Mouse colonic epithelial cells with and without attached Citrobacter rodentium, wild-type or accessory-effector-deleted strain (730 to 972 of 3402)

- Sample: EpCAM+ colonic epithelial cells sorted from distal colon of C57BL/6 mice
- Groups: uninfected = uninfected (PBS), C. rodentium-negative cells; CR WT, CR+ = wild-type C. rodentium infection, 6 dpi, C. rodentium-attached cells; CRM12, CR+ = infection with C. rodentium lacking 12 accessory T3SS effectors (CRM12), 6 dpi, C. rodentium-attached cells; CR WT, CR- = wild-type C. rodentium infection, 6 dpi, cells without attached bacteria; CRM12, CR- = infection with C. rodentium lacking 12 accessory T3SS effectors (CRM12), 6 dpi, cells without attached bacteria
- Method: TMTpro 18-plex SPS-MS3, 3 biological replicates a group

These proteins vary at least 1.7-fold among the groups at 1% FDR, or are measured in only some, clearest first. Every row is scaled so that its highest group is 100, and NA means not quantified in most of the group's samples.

gene	name	matched species	uninfected	CR WT, CR+	CRM12, CR+	CR WT, CR-	CRM12, CR-
Rcl1	RNA 3'-terminal phosphate cyclase-like protein	Mus musculus	29	43	50	100	86
rplE	50S ribosomal protein L5	Citrobacter rodentium	NA	100	28	NA	NA
accC	Biotin carboxylase	Citrobacter rodentium	NA	100	27	NA	NA
eno	Enolase	Citrobacter rodentium	NA	100	28	NA	NA
ROD_p2161	DUF2726 domain-containing protein	Citrobacter rodentium	NA	100	25	NA	NA
Fgb	Fibrinogen beta chain	Mus musculus	29	100	42	37	23
aroC	Chorismate synthase	Citrobacter rodentium	NA	100	33	NA	NA
Galk2	N-acetylgalactosamine kinase	Mus musculus	100	26	28	44	43
Tagln	Transgelin	Mus musculus	95	100	88	28	32
tufA	Elongation factor Tu	Citrobacter rodentium	NA	100	29	NA	NA
Noxa1	NADPH oxidase activator 1	Mus musculus	33	48	47	100	65
ROD_20791	DUF4747 family protein	Citrobacter rodentium	NA	100	29	NA	NA
metF	Methylenetetrahydrofolate reductase	Citrobacter rodentium	NA	100	26	NA	NA
rpsI	30S ribosomal protein S9	Citrobacter rodentium	NA	100	31	NA	NA
Thumpd3	tRNA (guanine(6)-N(2))-methyltransferase THUMP3	Mus musculus	100	28	28	60	57
Adk	Adenosine kinase	Mus musculus	100	35	31	33	38
pepQ	Xaa-Pro dipeptidase	Citrobacter rodentium	NA	100	27	NA	NA
Pes1	Pescadillo homolog	Mus musculus	29	42	49	100	73
Pgls	6-phosphogluconolactonase	Mus musculus	100	31	35	53	59
ROD_09521	Thioredoxin reductase	Citrobacter rodentium	NA	100	26	NA	NA
ROD_21451	UPF0265 protein ROD_21451	Citrobacter rodentium	NA	100	32	NA	NA
Kif14	Kinesin-like protein KIF14	Mus musculus	30	56	59	100	95
lepA	Elongation factor 4	Citrobacter rodentium	NA	100	30	NA	NA
aspS	Aspartate--tRNA ligase	Citrobacter rodentium	NA	100	28	NA	NA
rnc	Ribonuclease 3	Citrobacter rodentium	NA	100	25	NA	NA
Uhrf1	E3 ubiquitin-protein ligase UHRF1	Mus musculus	26	45	43	100	71
modA	Molybdate ABC transporter, substrate-binding protein	Citrobacter rodentium	NA	100	18	NA	NA
Nt5c	5'(3')-deoxyribonucleotidase, cytosolic type	Mus musculus	100	30	34	38	41
pyrB	Aspartate carbamoyltransferase	Citrobacter rodentium	NA	100	29	NA	NA
ygfZ	tRNA-modifying protein YgfZ	Citrobacter rodentium	NA	100	27	NA	NA
ilvH	Acetolactate synthase small subunit	Citrobacter rodentium	NA	100	22	NA	NA
galK	Galactokinase	Citrobacter rodentium	NA	100	28	NA	NA
Apoa4	Apolipoprotein A-IV	Mus musculus	22	100	99	41	39
minD	Septum site-determining protein MinD	Citrobacter rodentium	NA	100	30	NA	NA
Arpc1a	Actin-related protein 2/3 complex subunit 1A	Mus musculus	100	38	35	30	39
speB	Agmatinase	Citrobacter rodentium	NA	100	29	NA	NA
Sephs2	Selenide, water dikinase 2	Mus musculus	100	35	35	26	33
L1cam	Neural cell adhesion molecule L1	Mus musculus	27	37	43	100	74
gmhA	Phosphoheptose isomerase	Citrobacter rodentium	NA	100	28	NA	NA
cirA	Colicin I TonB-dependent receptor	Citrobacter rodentium	NA	100	26	NA	NA
Inpp4b	Type II inositol 3,4-bisphosphate 4-phosphatase	Mus musculus	100	40	42	31	29
nrdB	ribonucleoside-diphosphate reductase	Citrobacter rodentium	NA	100	29	NA	NA
fhuA	Ferrichrome-iron TonB-dependent receptor	Citrobacter rodentium	NA	100	29	NA	NA
sufD	Component of SufB-SufC-SufD cysteine desulfurase activator complex	Citrobacter rodentium	NA	100	30	NA	NA
gst	Glutathione S-transferase	Citrobacter rodentium	NA	100	27	NA	NA
era	GTPase Era	Citrobacter rodentium	NA	100	29	NA	NA
Polr1g	DNA-directed RNA polymerase I subunit RPA34	Mus musculus	27	65	74	100	68
B4galt6	Beta-1,4-galactosyltransferase 6	Mus musculus	33	100	100	85	77
nusA	Transcription termination/antitermination protein NusA	Citrobacter rodentium	NA	100	30	NA	NA
Gdi1	Rab GDP dissociation inhibitor alpha	Mus musculus	100	29	36	39	51
htpG	Chaperone protein HtpG	Citrobacter rodentium	NA	100	28	NA	NA
grcA	Autonomous glycyl radical cofactor	Citrobacter rodentium	NA	100	27	NA	NA
rpoD	RNA polymerase sigma factor RpoD	Citrobacter rodentium	NA	100	29	NA	NA
Slc25a42	Mitochondrial coenzyme A transporter SLC25A42	Mus musculus	100	35	42	35	40
rplJ	50S ribosomal protein L10	Citrobacter rodentium	NA	100	32	NA	NA
stpA	DNA-binding protein	Citrobacter rodentium	NA	100	30	NA	NA
leuB	3-isopropylmalate dehydrogenase	Citrobacter rodentium	NA	100	27	NA	NA
Acss2	Acetyl-coenzyme A synthetase, cytoplasmic	Mus musculus	100	30	34	49	49
iscR	HTH-type transcriptional regulator IscR	Citrobacter rodentium	NA	100	27	NA	NA
Rab3b	Ras-related protein Rab-3B	Mus musculus	78	96	100	31	38
Fam83g	Protein FAM83G	Mus musculus	100	44	41	29	37
Mettl26	Methyltransferase-like 26	Mus musculus	100	34	34	34	40
ROD_35981	Putative adenylate cyclase	Citrobacter rodentium	NA	100	33	NA	NA
pflB	Formate acetyltransferase	Citrobacter rodentium	NA	100	29	NA	NA
galF	UTP--glucose-1-phosphate uridylyltransferase	Citrobacter rodentium	NA	100	28	NA	NA
fabF	3-oxoacyl-[acyl-carrier-protein] synthase 2	Citrobacter rodentium	NA	100	27	NA	NA
Pno1	RNA-binding protein PNO1	Mus musculus	35	63	59	100	87
rplN	50S ribosomal protein L14	Citrobacter rodentium	NA	100	31	NA	NA
ROD_41711	YicC family protein	Citrobacter rodentium	NA	100	30	NA	NA
ROD_27911	Putative periplasmic solute-binding protein of ABC transporter	Citrobacter rodentium	NA	100	27	NA	NA
Ehd2	EH domain-containing protein 2	Mus musculus	84	100	87	26	29
Pmf1	Polyamine-modulated factor 1	Mus musculus	31	36	34	100	69
glyQ	Glycine--tRNA ligase alpha subunit	Citrobacter rodentium	NA	100	36	NA	NA
manX	PTS system mannose-specific EIIAB component	Citrobacter rodentium	NA	100	20	NA	NA
ROD_44171	Putative transcription accessory protein	Citrobacter rodentium	NA	100	29	NA	NA
gcvT	Aminomethyltransferase	Citrobacter rodentium	NA	100	30	NA	NA
grpE	Protein GrpE	Citrobacter rodentium	NA	100	31	NA	NA
nlpD	Lipoprotein	Citrobacter rodentium	NA	100	29	NA	NA
rluC	Pseudouridine synthase	Citrobacter rodentium	NA	100	26	NA	NA
Smc2	Structural maintenance of chromosomes protein 2	Mus musculus	34	68	66	100	84
Chp2	Calcineurin B homologous protein 2	Mus musculus	100	29	41	30	38
Synpo	Synaptopodin	Mus musculus	100	42	45	30	39
deoC	Deoxyribose-phosphate aldolase	Citrobacter rodentium	NA	100	27	NA	NA
tolC	Outer membrane protein TolC	Citrobacter rodentium	NA	100	29	NA	NA
Nqo1	NAD(P)H dehydrogenase [quinone] 1	Mus musculus	100	31	36	31	33
Nus1	Dehydrodolichyl diphosphate synthase complex subunit Nus1	Mus musculus	37	100	99	94	97
Dnajc15	DnaJ homolog subfamily C member 15	Mus musculus	27	56	60	100	80
pnp	Polyribonucleotide nucleotidyltransferase	Citrobacter rodentium	NA	100	31	NA	NA
Sdad1	Protein SDA1 homolog	Mus musculus	32	57	53	100	75
Ncapd2	Condensin complex subunit 1	Mus musculus	33	73	61	100	86
Ppp2r5b	Serine/threonine-protein phosphatase 2A 56 kDa regulatory subunit beta isoform	Mus musculus	100	34	30	41	49
lon	Lon protease	Citrobacter rodentium	NA	100	30	NA	NA
rplF	50S ribosomal protein L6	Citrobacter rodentium	NA	100	30	NA	NA
ompX	Outer membrane protein X	Citrobacter rodentium	NA	100	21	NA	NA
Rdh10	Retinol dehydrogenase 10	Mus musculus	32	100	88	66	59
Cdca8	Borealin	Mus musculus	26	38	36	100	72
lexA	LexA repressor	Citrobacter rodentium	NA	100	30	NA	NA
rfbC	dTDP-4-dehydrorhamnose 3,5-epimerase	Citrobacter rodentium	NA	100	30	NA	NA
Slc3a1	Amino acid transporter heavy chain SLC3A1	Mus musculus	20	100	81	51	34
pepB	Peptidase B	Citrobacter rodentium	NA	100	28	NA	NA
ROD_28351	AMP nucleosidase	Citrobacter rodentium	NA	100	34	NA	NA
Pgm5	Phosphoglucomutase-like protein 5	Mus musculus	100	84	89	29	35
murE	UDP-N-acetylmuramoyl-L-alanyl-D-glutamate--2,6-diaminopimelate ligase	Citrobacter rodentium	NA	100	30	NA	NA
folE	GTP cyclohydrolase 1	Citrobacter rodentium	NA	100	29	NA	NA
Myadm	Myeloid-associated differentiation marker	Mus musculus	29	93	100	98	96
tyrS	Tyrosine--tRNA ligase	Citrobacter rodentium	NA	100	27	NA	NA
purH	Bifunctional purine biosynthesis protein PurH	Citrobacter rodentium	NA	100	28	NA	NA
ROD_05291	Nucleoid-associated protein ROD_05291	Citrobacter rodentium	NA	100	29	NA	NA
Ezr	Ezrin	Mus musculus	100	31	34	38	49
Mphosph10	U3 small nucleolar ribonucleoprotein protein MPP10	Mus musculus	31	53	58	100	89
Nufip1	FMR1-interacting protein NUFIP1	Mus musculus	25	44	38	100	73
Daglb	Diacylglycerol lipase-beta	Mus musculus	33	98	88	100	92
kdpD	histidine kinase	Citrobacter rodentium	NA	100	25	NA	NA
Epb41l1	Band 4.1-like protein 1	Mus musculus	100	42	42	36	45
Wdr43	WD repeat-containing protein 43	Mus musculus	29	49	56	100	76
escD	T3SS structural protein EscD	Citrobacter rodentium	NA	100	31	NA	NA
ROD_15301	Peptidase_M3 domain-containing protein	Citrobacter rodentium	NA	100	26	NA	NA
amiA	N-acetylmuramoyl-L-alanine amidase	Citrobacter rodentium	NA	100	32	NA	NA
Card11	Caspase recruitment domain-containing protein 11	Mus musculus	28	39	43	100	68
Reg4	Regenerating islet-derived protein 4	Mus musculus	100	23	32	27	27
Fga	Fibrinogen alpha chain	Mus musculus	29	100	45	31	21
sepL	T3SS secretion switching protein SepL	Citrobacter rodentium	NA	100	30	NA	NA
groL	Chaperonin GroEL	Citrobacter rodentium	NA	100	30	NA	NA
Pklr	Pyruvate kinase PKLR	Mus musculus	100	31	30	38	47
ubiK	Ubiquinone biosynthesis accessory factor UbiK	Citrobacter rodentium	NA	100	29	NA	NA
Aatf	Protein AATF	Mus musculus	31	52	52	100	90
Rbm28	RNA-binding protein 28	Mus musculus	33	53	58	100	85
Foxo3	Forkhead box protein O3	Mus musculus	100	49	50	34	41
ROD_06721	PhoH-like protein	Citrobacter rodentium	NA	100	32	NA	NA
Shmt2	Serine hydroxymethyltransferase, mitochondrial	Mus musculus	37	74	67	100	88
bcsB	Cyclic di-GMP-binding protein	Citrobacter rodentium	NA	100	29	NA	NA
ROD_47691	LysR-family transcriptional regulator	Citrobacter rodentium	NA	100	31	NA	NA
ilvI	Acetolactate synthase	Citrobacter rodentium	NA	100	27	NA	NA
Nol11	Nucleolar protein 11	Mus musculus	31	46	58	100	82
Mrm3	rRNA methyltransferase 3, mitochondrial	Mus musculus	32	59	66	98	100
Gsdme	Gasdermin-E	Mus musculus	100	31	31	51	53
glnS	Glutamine--tRNA ligase	Citrobacter rodentium	NA	100	28	NA	NA
glgA	Glycogen synthase	Citrobacter rodentium	NA	100	24	NA	NA
ROD_p1521	Molecular chaperone GroEL	Citrobacter rodentium	NA	100	33	NA	NA
rlmE	Ribosomal RNA large subunit methyltransferase E	Citrobacter rodentium	NA	100	27	NA	NA
Gprin3	G protein-regulated inducer of neurite outgrowth 3	Mus musculus	100	34	40	31	39
purM	Phosphoribosylformylglycinamidine cyclo-ligase	Citrobacter rodentium	NA	100	31	NA	NA
pfkB	Phosphofructokinase	Citrobacter rodentium	NA	100	32	NA	NA
mpl	UDP-N-acetylmuramate--L-alanyl-gamma-D-glutamyl-meso-2,6-diaminoheptandioate ligase	Citrobacter rodentium	NA	100	25	NA	NA
ROD_50351	Pyridoxal phosphate homeostasis protein	Citrobacter rodentium	NA	100	31	NA	NA
murQ	N-acetylmuramic acid 6-phosphate etherase	Citrobacter rodentium	NA	100	28	NA	NA
can	Carbonic anhydrase	Citrobacter rodentium	NA	100	24	NA	NA
ROD_49511	CopG family transcriptional regulator	Citrobacter rodentium	NA	100	26	NA	NA
Aqp4	Aquaporin-4	Mus musculus	29	82	81	100	96
Wdr75	WD repeat-containing protein 75	Mus musculus	30	46	52	100	70
metH	Methionine synthase	Citrobacter rodentium	NA	100	31	NA	NA
Slc5a1	Sodium/glucose cotransporter 1	Mus musculus	100	37	50	50	60
ltaE	Low specificity L-threonine aldolase	Citrobacter rodentium	NA	100	31	NA	NA
ppa	Inorganic pyrophosphatase	Citrobacter rodentium	NA	100	29	NA	NA
gpmI	2,3-bisphosphoglycerate-independent phosphoglycerate mutase	Citrobacter rodentium	NA	100	28	NA	NA
clpP	ATP-dependent Clp protease proteolytic subunit	Citrobacter rodentium	NA	100	28	NA	NA
Zcchc9	Zinc finger CCHC domain-containing protein 9	Mus musculus	32	47	42	100	85
Polr1a	DNA-directed RNA polymerase I subunit RPA1	Mus musculus	34	71	69	100	81
murA	UDP-N-acetylglucosamine 1-carboxyvinyltransferase	Citrobacter rodentium	NA	100	31	NA	NA
panC	Pantothenate synthetase	Citrobacter rodentium	NA	100	28	NA	NA
aceE	Pyruvate dehydrogenase E1 component	Citrobacter rodentium	NA	100	31	NA	NA
Pum3	Pumilio homolog 3	Mus musculus	33	52	53	100	96
slyB	Outer membrane lipoprotein	Citrobacter rodentium	NA	100	25	NA	NA
cysG	Siroheme synthase	Citrobacter rodentium	NA	100	34	NA	NA
Slfn9	Schlafen family member 9	Mus musculus	32	50	53	100	77
pepN	Aminopeptidase N	Citrobacter rodentium	NA	100	29	NA	NA
Tkfc	Triokinase/FMN cyclase	Mus musculus	100	32	33	37	43
Armt1	Damage-control phosphatase ARMT1	Mus musculus	100	38	32	53	49
ROD_38411	MOSC domain-containing protein	Citrobacter rodentium	NA	100	29	NA	NA
Colgalt1	Procollagen galactosyltransferase 1	Mus musculus	38	80	80	100	99
ROD_24811	ABC transporter, substrate-binding protein	Citrobacter rodentium	NA	100	26	NA	NA
Rbm19	Probable RNA-binding protein 19	Mus musculus	31	49	50	100	80
nrdD	Anaerobic ribonucleoside-triphosphate reductase	Citrobacter rodentium	NA	100	31	NA	NA
rpsO	30S ribosomal protein S15	Citrobacter rodentium	NA	100	26	NA	NA
Ddx56	Probable ATP-dependent RNA helicase DDX56	Mus musculus	31	52	51	100	83
hisB	Histidine biosynthesis bifunctional protein HisB	Citrobacter rodentium	NA	100	29	NA	NA
ROD_19081	Putative isochorismatase	Citrobacter rodentium	NA	100	31	NA	NA
secB	Protein-export protein SecB	Citrobacter rodentium	NA	100	28	NA	NA
hslU	ATP-dependent protease ATPase subunit HslU	Citrobacter rodentium	NA	100	30	NA	NA
dcd	dCTP deaminase	Citrobacter rodentium	NA	100	25	NA	NA
Ank3	Ankyrin-3	Mus musculus	100	57	59	32	43
Cstb	Cystatin-B	Mus musculus	100	33	35	52	57
Tarbp2	RISC-loading complex subunit TARBP2	Mus musculus	32	100	80	59	47
Nop16	Nucleolar protein 16	Mus musculus	32	45	48	100	89
prfC	Peptide chain release factor 3	Citrobacter rodentium	NA	100	30	NA	NA
Pgm2	Phosphopentomutase	Mus musculus	100	32	32	37	37
Fry	Protein furry homolog	Mus musculus	32	100	80	99	97
Gmfb	Glia maturation factor beta	Mus musculus	100	26	34	43	45
infB	Translation initiation factor IF-2	Citrobacter rodentium	NA	100	31	NA	NA
rplQ	50S ribosomal protein L17	Citrobacter rodentium	NA	100	29	NA	NA
hisH	Imidazole glycerol phosphate synthase subunit HisH	Citrobacter rodentium	NA	100	31	NA	NA
glmU	Bifunctional protein GlmU	Citrobacter rodentium	NA	100	31	NA	NA
gyrA	DNA gyrase subunit A	Citrobacter rodentium	NA	100	33	NA	NA
ROD_33381	AAA_15 domain-containing protein	Citrobacter rodentium	NA	100	28	NA	NA
Relb	Transcription factor RelB	Mus musculus	100	30	35	61	55
Capn2	Calpain-2 catalytic subunit	Mus musculus	100	53	48	33	34
mutS	DNA mismatch repair protein MutS	Citrobacter rodentium	NA	100	29	NA	NA
iaaA	Putative L-asparaginase	Citrobacter rodentium	NA	100	24	NA	NA
metN	D-methionine ABC transporter, ATP-binding protein	Citrobacter rodentium	NA	100	40	NA	NA
ROD_09851	UPF0434 protein ROD_09851	Citrobacter rodentium	NA	100	27	NA	NA
rpoB	DNA-directed RNA polymerase subunit beta	Citrobacter rodentium	NA	100	31	NA	NA
Acad10	Acyl-CoA dehydrogenase family member 10	Mus musculus	100	39	47	34	43
ihfA	Integration host factor subunit alpha	Citrobacter rodentium	NA	100	29	NA	NA
Dnmt1	DNA (cytosine-5)-methyltransferase 1	Mus musculus	35	55	52	100	77
thyA	Thymidylate synthase	Citrobacter rodentium	NA	100	26	NA	NA
proS	Proline--tRNA ligase	Citrobacter rodentium	NA	100	32	NA	NA
trpB	Tryptophan synthase beta chain	Citrobacter rodentium	NA	100	32	NA	NA
Shpk	Sedoheptulokinase	Mus musculus	100	23	36	34	40
rpoA	DNA-directed RNA polymerase subunit alpha	Citrobacter rodentium	NA	100	32	NA	NA
kfcE	Putative fimbrial chaperone protein	Citrobacter rodentium	NA	100	27	NA	NA
argB	Acetylglutamate kinase	Citrobacter rodentium	NA	100	33	NA	NA
hemC	Porphobilinogen deaminase	Citrobacter rodentium	NA	100	25	NA	NA
pheA	Bifunctional chorismate mutase/prephenate dehydratase	Citrobacter rodentium	NA	100	27	NA	NA
rplW	50S ribosomal protein L23	Citrobacter rodentium	NA	100	30	NA	NA
zwf	Glucose-6-phosphate 1-dehydrogenase	Citrobacter rodentium	NA	100	30	NA	NA
proV	Glycine betaine/L-proline ABC transporter,ATP-binding protein	Citrobacter rodentium	NA	100	32	NA	NA
gltB	Glutamate synthase	Citrobacter rodentium	NA	100	31	NA	NA
Rab3ip	Rab-3A-interacting protein	Mus musculus	100	32	27	42	38
ilvA	L-threonine dehydratase	Citrobacter rodentium	NA	100	31	NA	NA
rfaD	ADP-L-glycero-D-manno-heptose-6-epimerase	Citrobacter rodentium	NA	100	28	NA	NA
engD	Ribosome-binding ATPase YchF	Citrobacter rodentium	NA	100	25	NA	NA
Zfyve1	Zinc finger FYVE domain-containing protein 1	Mus musculus	100	35	43	36	40
Cpq	Carboxypeptidase Q	Mus musculus	100	39	51	36	46
Wdr91	WD repeat-containing protein 91	Mus musculus	100	35	44	51	62
rplD	50S ribosomal protein L4	Citrobacter rodentium	NA	100	28	NA	NA
Trak1	Trafficking kinesin-binding protein 1	Mus musculus	100	45	47	36	45
Nol7	U3 small nucleolar RNA-associated protein NOL7	Mus musculus	31	55	65	100	84
rnb	Exoribonuclease 2	Citrobacter rodentium	NA	100	28	NA	NA
ppc	Phosphoenolpyruvate carboxylase	Citrobacter rodentium	NA	100	32	NA	NA
accA	Acetyl-coenzyme A carboxylase carboxyl transferase subunit alpha	Citrobacter rodentium	NA	100	28	NA	NA
tesB	Acyl-CoA thioesterase II	Citrobacter rodentium	NA	100	25	NA	NA
sdhA	Succinate dehydrogenase flavoprotein subunit	Citrobacter rodentium	NA	100	31	NA	NA
purB	Adenylosuccinate lyase	Citrobacter rodentium	NA	100	29	NA	NA
Slc2a5	Solute carrier family 2, facilitated glucose transporter member 5	Mus musculus	16	100	91	39	43
manZ	Mannose-specific PTS system EIID component	Citrobacter rodentium	NA	100	30	NA	NA
sufB	Component of SufB-SufC-SufD cysteine desulfurase activator complex	Citrobacter rodentium	NA	100	28	NA	NA
rplL	50S ribosomal protein L7/L12	Citrobacter rodentium	NA	100	33	NA	NA
atpG	ATP synthase gamma chain	Citrobacter rodentium	NA	100	33	NA	NA
engA	GTPase Der	Citrobacter rodentium	NA	100	33	NA	NA
ligA	DNA ligase	Citrobacter rodentium	NA	100	30	NA	NA
argI	ornithine carbamoyltransferase	Citrobacter rodentium	NA	100	30	NA	NA
Osbpl11	Oxysterol-binding protein-related protein 11	Mus musculus	100	34	31	41	42
fkpA	Peptidyl-prolyl cis-trans isomerase	Citrobacter rodentium	NA	100	29	NA	NA